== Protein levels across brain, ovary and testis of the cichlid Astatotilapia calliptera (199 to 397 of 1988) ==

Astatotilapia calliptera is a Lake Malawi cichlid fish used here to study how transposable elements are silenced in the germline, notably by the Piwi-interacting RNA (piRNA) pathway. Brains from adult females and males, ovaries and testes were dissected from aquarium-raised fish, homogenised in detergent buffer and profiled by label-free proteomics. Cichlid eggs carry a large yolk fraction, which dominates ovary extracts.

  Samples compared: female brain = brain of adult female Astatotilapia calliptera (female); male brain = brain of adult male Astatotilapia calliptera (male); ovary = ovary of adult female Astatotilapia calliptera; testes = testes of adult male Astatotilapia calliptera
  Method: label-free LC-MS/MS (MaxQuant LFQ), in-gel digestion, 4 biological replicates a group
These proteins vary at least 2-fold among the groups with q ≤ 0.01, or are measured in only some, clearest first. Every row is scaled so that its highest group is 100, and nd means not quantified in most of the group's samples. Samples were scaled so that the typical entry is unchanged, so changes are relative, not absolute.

NAD(P)HX dehydratase (naxd): female brain = 5, male brain = 3, ovary = 7, testes = 100; N-acetylglucosamine-6-sulfatase-l (gnsb): female brain = 5, male brain = 3, ovary = 100, testes = 62; cysteine-rich protein 2-like (crip2): female brain = 89, male brain = 100, ovary = 21, testes = 8; ependymin-like (ENSACLP00000016382.1): female brain = 5, male brain = 5, ovary = 100, testes = 18; cathepsin C (ctsc): female brain = 4, male brain = 5, ovary = 63, testes = 100; cofilin-2-like (ENSACLP00000037774.1): female brain = 5, male brain = 6, ovary = 100, testes = 18; V-type proton ATPase subunit (atp6v1g1): female brain = 100, male brain = 92, ovary = 11, testes = 11; fucolectin-4-like (si:ch211-215k15.4): female brain = 7, male brain = 7, ovary = 100, testes = 11; microtubule associated prote (mapre2): female brain = 100, male brain = 100, ovary = nd, testes = 10; RNA polymerase II associated (rpap3): female brain = nd, male brain = 3, ovary = 6, testes = 100; calumenin-B (calub): female brain = 5, male brain = nd, ovary = 48, testes = 100; piwi like RNA-mediated gene sil (piwil2): female brain = nd, male brain = nd, ovary = 2, testes = 100; annexin A10 (anxa5b): female brain = 6, male brain = 6, ovary = 100, testes = 15; NAD(P) transhydrogenase, mitocho (nnt): female brain = 84, male brain = 100, ovary = 5, testes = 14; phosphofurin acidic cluster so (PACS1): female brain = 100, male brain = 81, ovary = nd, testes = 3; guanine nucleotide-binding pro (gna11a): female brain = 75, male brain = 100, ovary = 7, testes = 4; neuronal cell adhesion molec (nrcama): female brain = 99, male brain = 100, ovary = nd, testes = 2; cathepsin B-like (ctsba): female brain = 17, male brain = 10, ovary = 100, testes = 55; peroxiredoxin-4-like (prdx4): female brain = 13, male brain = 13, ovary = 97, testes = 100; oxidation resistance 1 (oxr1b): female brain = 100, male brain = 81, ovary = nd, testes = 7; uncharacterized LOC113022231 (ENSACLP00000013761.1): female brain = 3, male brain = nd, ovary = 100, testes = 17; toll interacting protein (tollip): female brain = 100, male brain = 100, ovary = 7, testes = 23.
ENSACLP00000013998.1: female brain = 6, male brain = 6, ovary = 100, testes = 10; tenascin-like (tnc): female brain = 100, male brain = 51, ovary = nd, testes = 3; triokinase and FMN cyclase (tkfc): female brain = nd, male brain = 4, ovary = nd, testes = 100; cytoplasmic dynein 1 light (dync1li1): female brain = 90, male brain = 100, ovary = nd, testes = 7; ADP-ribosylation factor-like pr (arl6): female brain = 3, male brain = 3, ovary = nd, testes = 100; clathrin, heavy chain b (Hc) (ENSACLP00000002719.1): female brain = 88, male brain = 100, ovary = nd, testes = 11; protein phosphatase 3 regula (ppp3r1a): female brain = 100, male brain = 61, ovary = nd, testes = 4; vinculin (vclb): female brain = 5, male brain = 7, ovary = 100, testes = 79; plexin A3 (plxna3): female brain = 98, male brain = 100, ovary = nd, testes = 3; apolipoprotein Eb (apoeb): female brain = 67, male brain = 69, ovary = 100, testes = 6; cathepsin La (si:dkey-26g8.5): female brain = 5, male brain = 7, ovary = 25, testes = 100; Ran GTPase activating protei (rangap1a): female brain = 11, male brain = 11, ovary = 8, testes = 100; heterogeneous nuclear ribon (hnrnpa3): female brain = 100, male brain = 74, ovary = 7, testes = 41; small RNA binding exonuclease p (ssb): female brain = 11, male brain = 7, ovary = 42, testes = 100; pyruvate dehydrogenase complex, (pdhx): female brain = 100, male brain = 91, ovary = 5, testes = 25; V-type proton ATPase subuni (atp6v1ba): female brain = 77, male brain = 100, ovary = 4, testes = 10; complement component c3b, tande (c3b.2): female brain = 7, male brain = 13, ovary = 100, testes = 5; alpha-L-fucosidase 1 (fuca1.2): female brain = 4, male brain = 7, ovary = 91, testes = 100; alpha-2-macroglobulin-like (ENSACLP00000019382.1): female brain = 3, male brain = 28, ovary = 100, testes = 34; adaptin ear-binding coat-associated protein 1-l (ENSACLP00000033384.1): female brain = 100, male brain = 98, ovary = nd, testes = 3; tapasin-related protein-like (ENSACLP00000023437.1): female brain = 7, male brain = 14, ovary = 2, testes = 100; ferritin, middle subunit-like (ENSACLP00000017225.1): female brain = 8, male brain = 6, ovary = 100, testes = 9.
15-hydroxyprostaglandin de (zgc:56585): female brain = nd, male brain = nd, ovary = 100, testes = 3; adducin 1 (add1): female brain = 100, male brain = 88, ovary = 22, testes = 10; N-glycanase 1 (ngly1): female brain = 3, male brain = 2, ovary = 15, testes = 100; nectin-2-like (pvrl2l): female brain = 63, male brain = 100, ovary = nd, testes = 4; enhancer of mRNA decapping 4 (edc4): female brain = 8, male brain = 9, ovary = 14, testes = 100; platelet-activating factor (pafah1b2): female brain = 76, male brain = 100, ovary = 10, testes = 17; annexin A13-like (anxa13l): female brain = 100, male brain = 84, ovary = nd, testes = 6; ATPase H+ transporting V1 s (atp6v1f): female brain = 89, male brain = 100, ovary = 7, testes = 8; ENSACLP00000001322.1: female brain = 85, male brain = 100, ovary = nd, testes = 7; NADH:ubiquinone oxidoreducta (ndufs4): female brain = 100, male brain = 99, ovary = 10, testes = 28; endoplasmic reticulum aminope (erap1b): female brain = 1, male brain = 3, ovary = 5, testes = 100; cystatin-like (ENSACLP00000037381.1): female brain = 28, male brain = 32, ovary = 10, testes = 100; venom prothrombin activator po (proza): female brain = 94, male brain = 100, ovary = 13, testes = 11; dipeptidyl peptidase 7 (dpp7): female brain = nd, male brain = 5, ovary = 47, testes = 100; thioredoxin domain containing (txndc5): female brain = 14, male brain = 13, ovary = 100, testes = 97; filamin C, gamma a (actin bindi (flnca): female brain = 4, male brain = 3, ovary = 100, testes = 29; vesicle-trafficking protein (sec22ba): female brain = 3, male brain = nd, ovary = nd, testes = 100; nucleosome assembly protein 1 (nap1l4a): female brain = 18, male brain = 17, ovary = 5, testes = 100; macrophage-capping protein-like (capgb): female brain = 3, male brain = 8, ovary = 100, testes = 10; guanine nucleotide-binding pr (gnb1a): female brain = 99, male brain = 100, ovary = nd, testes = 9; calpastatin (cast): female brain = 10, male brain = 8, ovary = 100, testes = 44; calpain-1 catalytic subunit-like (capn1b): female brain = 100, male brain = 60, ovary = nd, testes = 4.
rogdi atypical leucine zipper (rogdi): female brain = 95, male brain = 100, ovary = nd, testes = 7; WD repeat domain 37 (wdr37): female brain = 83, male brain = 100, ovary = nd, testes = 11; L1 cell adhesion molecule, pa (l1cama): female brain = 100, male brain = 95, ovary = nd, testes = 10; alpha-synuclein-like (ENSACLP00000010279.1): female brain = 28, male brain = 100, ovary = 3, testes = 2; ATP synthase peripheral stalk (atp5po): female brain = 100, male brain = 82, ovary = 6, testes = 33; ENSACLP00000037526.1: female brain = 5, male brain = 7, ovary = 100, testes = 12; galectin-9-like (lgals9l3): female brain = 11, male brain = 7, ovary = 93, testes = 100; lipoma-preferred partner homolo (lpp): female brain = nd, male brain = 3, ovary = 100, testes = 73; methylmalonate-semialdehyde de (ALDH6A1): female brain = 100, male brain = 74, ovary = 10, testes = 47; LLGL scribble cell polarity co (LLGL1): female brain = 100, male brain = 82, ovary = nd, testes = 9; integrin subunit alpha 1 (itga1): female brain = 2, male brain = 2, ovary = 100, testes = 50; carnitine O-acetyltransf (zgc:154046): female brain = 100, male brain = 97, ovary = nd, testes = 9; ENSACLP00000028508.1: female brain = 92, male brain = 100, ovary = 5, testes = nd; dynamin-1-like prote (si:dkey-32e23.4): female brain = 100, male brain = 93, ovary = nd, testes = 6; calnexin-like (clgn): female brain = 40, male brain = 31, ovary = 6, testes = 100; complement factor I (ENSACLP00000027722.1): female brain = 6, male brain = 19, ovary = 100, testes = 13; lectin, mannose binding 1 (lman1): female brain = 6, male brain = 8, ovary = 15, testes = 100; protein unc-119 homolog B-like (ENSACLP00000016436.1): female brain = nd, male brain = 4, ovary = nd, testes = 100; C-Jun-amino-terminal kinase-int (SPAG9): female brain = 5, male brain = 6, ovary = nd, testes = 100; IQ motif containing GTPase activ (iqgap1): female brain = 3, male brain = 3, ovary = 11, testes = 100; ENSACLP00000003783.1: female brain = 5, male brain = 8, ovary = 45, testes = 100; voltage-dependent anion-select (VDAC2): female brain = 100, male brain = 86, ovary = 11, testes = 17.
myeloid-specific peroxidase (mpx): female brain = 3, male brain = 3, ovary = 100, testes = 10; retinol binding protein 4 (rbp4): female brain = 24, male brain = 15, ovary = 100, testes = 11; ENSACLP00000000623.1: female brain = 8, male brain = 8, ovary = 100, testes = 69; choline transporter-like prot (SLC44A1): female brain = 80, male brain = 100, ovary = nd, testes = 10; prolyl 4-hydroxylase subunit beta (p4hb): female brain = 19, male brain = 16, ovary = 100, testes = 64; fibronectin-like (fn1b): female brain = 14, male brain = 14, ovary = 100, testes = 17; coagulation factor XI-like (ENSACLP00000005330.1): female brain = 8, male brain = 25, ovary = 100, testes = 27; G protein subunit beta 4 (gnb4b): female brain = 100, male brain = 89, ovary = 18, testes = 10; RuvB like AAA ATPase 1 (ruvbl1): female brain = 16, male brain = 16, ovary = 13, testes = 100; GMP reductase 1-like (gmpr2): female brain = 11, male brain = 10, ovary = 10, testes = 100; adaptor related protein comp (ap2m1a): female brain = 96, male brain = 100, ovary = 10, testes = 18; myosin VAa (myo5aa): female brain = 86, male brain = 100, ovary = nd, testes = 5; alanine aminotransferase 2-lik (gpt2l): female brain = 6, male brain = nd, ovary = nd, testes = 100; deoxyhypusine synthase (dhps): female brain = 5, male brain = nd, ovary = 11, testes = 100; putative methyltransferas (zgc:162396): female brain = 6, male brain = 5, ovary = 31, testes = 100; protein Z-depende (si:ch1073-416d2.3): female brain = 5, male brain = 6, ovary = 100, testes = 7; golgi glycoprotein 1a (glg1a): female brain = 13, male brain = 12, ovary = 23, testes = 100; adenylate kinase 1 (ak1): female brain = 100, male brain = 90, ovary = 5, testes = 85; protein Z-dependent prote (serpina10a): female brain = 90, male brain = 100, ovary = nd, testes = 12; cilia and flagella associate (cfap126): female brain = 9, male brain = 5, ovary = nd, testes = 100; cartilage acidic protein 1-l (crtac1a): female brain = 100, male brain = 80, ovary = 35, testes = 4; adenosine deaminase (ada): female brain = 6, male brain = 29, ovary = 64, testes = 100.
aspartate aminotransferase, cyt (GOT1): female brain = 100, male brain = 98, ovary = 22, testes = 17; UDP-N-acetylhexosamine pyrophosp (uap1l1): female brain = 3, male brain = nd, ovary = 100, testes = 15; aldehyde dehydrogenase family (aldh3b1): female brain = 10, male brain = 17, ovary = 100, testes = 58; plectin-like (plecb): female brain = 6, male brain = 3, ovary = 100, testes = 31; pyruvate carboxylase (pcxb): female brain = 100, male brain = 90, ovary = 9, testes = 40; sodium/potassium-transporti (atp1b1b): female brain = 100, male brain = 35, ovary = nd, testes = 8; cytochrome c oxidase subunit 5B (cox5b2): female brain = 100, male brain = 78, ovary = 9, testes = 17; CD59 glycoprotein-like (kcnj11l): female brain = 100, male brain = 77, ovary = nd, testes = 9; glutathione S-transferase A2- (gsta.2): female brain = 35, male brain = 40, ovary = 5, testes = 100; cytoplasmic linker associated (clasp2): female brain = 69, male brain = 100, ovary = nd, testes = 8; atlastin-3-like (atl3): female brain = 4, male brain = 6, ovary = 32, testes = 100; KN motif and ankyrin repeat d (kank4): female brain = 80, male brain = 100, ovary = nd, testes = 10; glutaminase kidney isoform, mitochondrial-like (ENSACLP00000002780.1): female brain = 69, male brain = 100, ovary = nd, testes = 7; dihydropyrimidinase-related (dpysl3): female brain = 93, male brain = 100, ovary = 8, testes = 6; LSM3 homolog, U6 small nuclear (lsm3): female brain = 14, male brain = 9, ovary = 100, testes = 92; hydroxymethylbilane synthase (hmbsb): female brain = 15, male brain = 8, ovary = 80, testes = 100; carnosine N-methyltransfera (carnmt1): female brain = 9, male brain = 13, ovary = 100, testes = 15; purine-rich element binding pr (PURA): female brain = 95, male brain = 100, ovary = nd, testes = 11; calcium-binding mitochondri (slc25a12): female brain = 74, male brain = 100, ovary = nd, testes = 14; carboxylesterase 5A-like (ces3): female brain = 99, male brain = 96, ovary = 100, testes = 17; heat shock protein 90 beta fa (hsp90b1): female brain = 19, male brain = 18, ovary = 88, testes = 100; hydroxysteroid dehydrogenase (hsdl1): female brain = 86, male brain = 100, ovary = 8, testes = 70.
actin-related protein 2/3 com (arpc1b): female brain = 5, male brain = 7, ovary = 75, testes = 100; heat shock protein family A (hspa8b): female brain = 17, male brain = 16, ovary = 13, testes = 100; cytochrome c oxidase subunit (cox4i1): female brain = 100, male brain = 74, ovary = 6, testes = 26; minichromosome maintenance com (mcm3): female brain = 4, male brain = 6, ovary = nd, testes = 100; NADH-cytochrome b5 reductase 2-l (cyb5r2): female brain = nd, male brain = nd, ovary = 5, testes = 100; ELAV like RNA binding protein (elavl2): female brain = 2, male brain = 4, ovary = 34, testes = 100; basal cell adhesion molecule ( (bcam): female brain = 20, male brain = 15, ovary = 4, testes = 100; RAD23 homolog B, nucleotide e (RAD23B): female brain = 5, male brain = 7, ovary = 21, testes = 100; flotillin-2 (flot2b): female brain = 92, male brain = 100, ovary = 9, testes = 89; ceruloplasmin-like (cp): female brain = 79, male brain = 87, ovary = 100, testes = 16; APAF1 interacting protein (apip): female brain = 9, male brain = 15, ovary = 100, testes = 26; DEAD-box helicase 4 (ddx4): female brain = nd, male brain = nd, ovary = 5, testes = 100; desmocollin 1 (dsc2l): female brain = 9, male brain = 16, ovary = 100, testes = 30; AP-1 complex subunit beta-1 (ap2b1): female brain = 87, male brain = 100, ovary = 7, testes = 15; endoplasmic reticulum chaperon (hspa5): female brain = 25, male brain = 19, ovary = 94, testes = 100; N-acetylglucosamine kinase (nagk): female brain = 5, male brain = 9, ovary = nd, testes = 100; ciliary neurotrophic factor-like (ENSACLP00000004663.1): female brain = 100, male brain = 75, ovary = nd, testes = 11; eukaryotic translation init (eif4g1a): female brain = 7, male brain = 16, ovary = 44, testes = 100; septin-2 (zgc:63587): female brain = 18, male brain = 15, ovary = 22, testes = 100; inosine triphosphatase (itpa): female brain = 10, male brain = 9, ovary = 23, testes = 100; tropomodulin-3-like (tmod2): female brain = 100, male brain = 66, ovary = nd, testes = 6; coactosin like F-actin binding pr (cotl1): female brain = 100, male brain = 71, ovary = 60, testes = 11.
carboxypeptidase vitellogenic l (cpvl): female brain = 4, male brain = 4, ovary = 16, testes = 100; annexin A4 (anxa4): female brain = 10, male brain = 10, ovary = 100, testes = 49; NADH:ubiquinone oxidoreductas (ndufb10): female brain = 100, male brain = 99, ovary = 9, testes = 47; transmembrane p24 trafficking (tmed9): female brain = 15, male brain = 16, ovary = 36, testes = 100; von Willebrand factor A domain-containing prote (ENSACLP00000035368.1): female brain = 7, male brain = 7, ovary = 100, testes = 40; zgc:110843: female brain = 43, male brain = 51, ovary = 6, testes = 100; doublecortin (ENSACLP00000024755.1): female brain = 86, male brain = 100, ovary = nd, testes = 7; myosin-10 (MYH10): female brain = 100, male brain = 55, ovary = nd, testes = 5; transmembrane protein 214 (tmem214): female brain = 6, male brain = nd, ovary = nd, testes = 100; insulin-degrading enzyme-like (ide): female brain = nd, male brain = nd, ovary = 8, testes = 100; NHL repeat containing 3 (NHLRC3): female brain = 18, male brain = 12, ovary = 100, testes = 99; ferritin, middle subunit-li (zgc:56095): female brain = 11, male brain = 10, ovary = 100, testes = 13; N-acylethanolamine acid amidase (ENSACLP00000032280.1): female brain = 13, male brain = 10, ovary = 100, testes = 49; alpha-2-macroglobulin-like (ENSACLP00000027344.1): female brain = 50, male brain = 70, ovary = 100, testes = 14; septin 3 (ENSACLP00000014079.1): female brain = 99, male brain = 100, ovary = nd, testes = 14; sorbitol dehydrogenase (sord): female brain = 11, male brain = 12, ovary = 100, testes = 16; uncharacterized LOC (si:ch211-175m2.5): female brain = 12, male brain = 11, ovary = 100, testes = 44; ariadne RBR E3 ubiquitin prote (arih1): female brain = 8, male brain = 13, ovary = 14, testes = 100; ENSACLP00000003518.1: female brain = 8, male brain = 23, ovary = 100, testes = 22; WD repeat domain 47 (wdr47a): female brain = 100, male brain = 96, ovary = nd, testes = 9; glutamic--pyruvic (si:ch211-217a12.1): female brain = 23, male brain = 27, ovary = 11, testes = 100; phytanoyl-CoA 2-hydroxylas (phyhipla): female brain = 100, male brain = 64, ovary = nd, testes = 8.
cytochrome c oxidase subunit 6C- (cox6c): female brain = 100, male brain = 70, ovary = 14, testes = 26; suppressor of cancer cell invasio (scai): female brain = 100, male brain = 89, ovary = nd, testes = 7; cell adhesion molecule L1 like (chl1b): female brain = 95, male brain = 100, ovary = 8, testes = 20; RuvB like AAA ATPase 2 (ruvbl2): female brain = 17, male brain = 18, ovary = 20, testes = 100; GCN1 activator of EIF2AK4 (gcn1): female brain = 5, male brain = 8, ovary = 10, testes = 100; NSF attachment protein gamma (napgb): female brain = 100, male brain = 92, ovary = nd, testes = 20; pyruvate dehydrogenase E1 alph (pdha1b): female brain = 81, male brain = 100, ovary = nd, testes = 10; ENSACLP00000037520.1: female brain = 13, male brain = 15, ovary = 100, testes = 19; CSE1 chromosome segregation 1-l (cse1l): female brain = 13, male brain = 17, ovary = 17, testes = 100; alpha-2-macroglobulin-like (ENSACLP00000018729.1): female brain = 9, male brain = 11, ovary = 100, testes = 8; ATP citrate lyase (aclya): female brain = 100, male brain = 93, ovary = nd, testes = 14; ras-related protein Ral-A (ralaa): female brain = 84, male brain = 100, ovary = 10, testes = 35; ADP/ATP translocase 3 (ENSACLP00000027514.1): female brain = 86, male brain = 100, ovary = 19, testes = 13; serpin family E member 2 (serpine2): female brain = 4, male brain = nd, ovary = 100, testes = nd; nephrosin (npsn): female brain = 5, male brain = nd, ovary = 100, testes = 11; LanC like 1 (lancl1): female brain = 87, male brain = 100, ovary = 8, testes = 26; calreticulin-like (calr3b): female brain = 17, male brain = 13, ovary = 70, testes = 100; phosphoserine aminotransferase (psat1): female brain = 95, male brain = 100, ovary = 8, testes = 83; glutathione S-transferase 3-like (ENSACLP00000008841.1): female brain = 42, male brain = 31, ovary = 8, testes = 100; pyridoxal phosphatase (pdxp): female brain = 80, male brain = 100, ovary = nd, testes = 20; microtubule associated protein 1 (map1lc3a): female brain = 72, male brain = 100, ovary = nd, testes = 7; asparagine synthetase (glutamin (asns): female brain = 7, male brain = 11, ovary = nd, testes = 100.
integrin beta 3a (itgb3a): female brain = nd, male brain = 5, ovary = 100, testes = 15.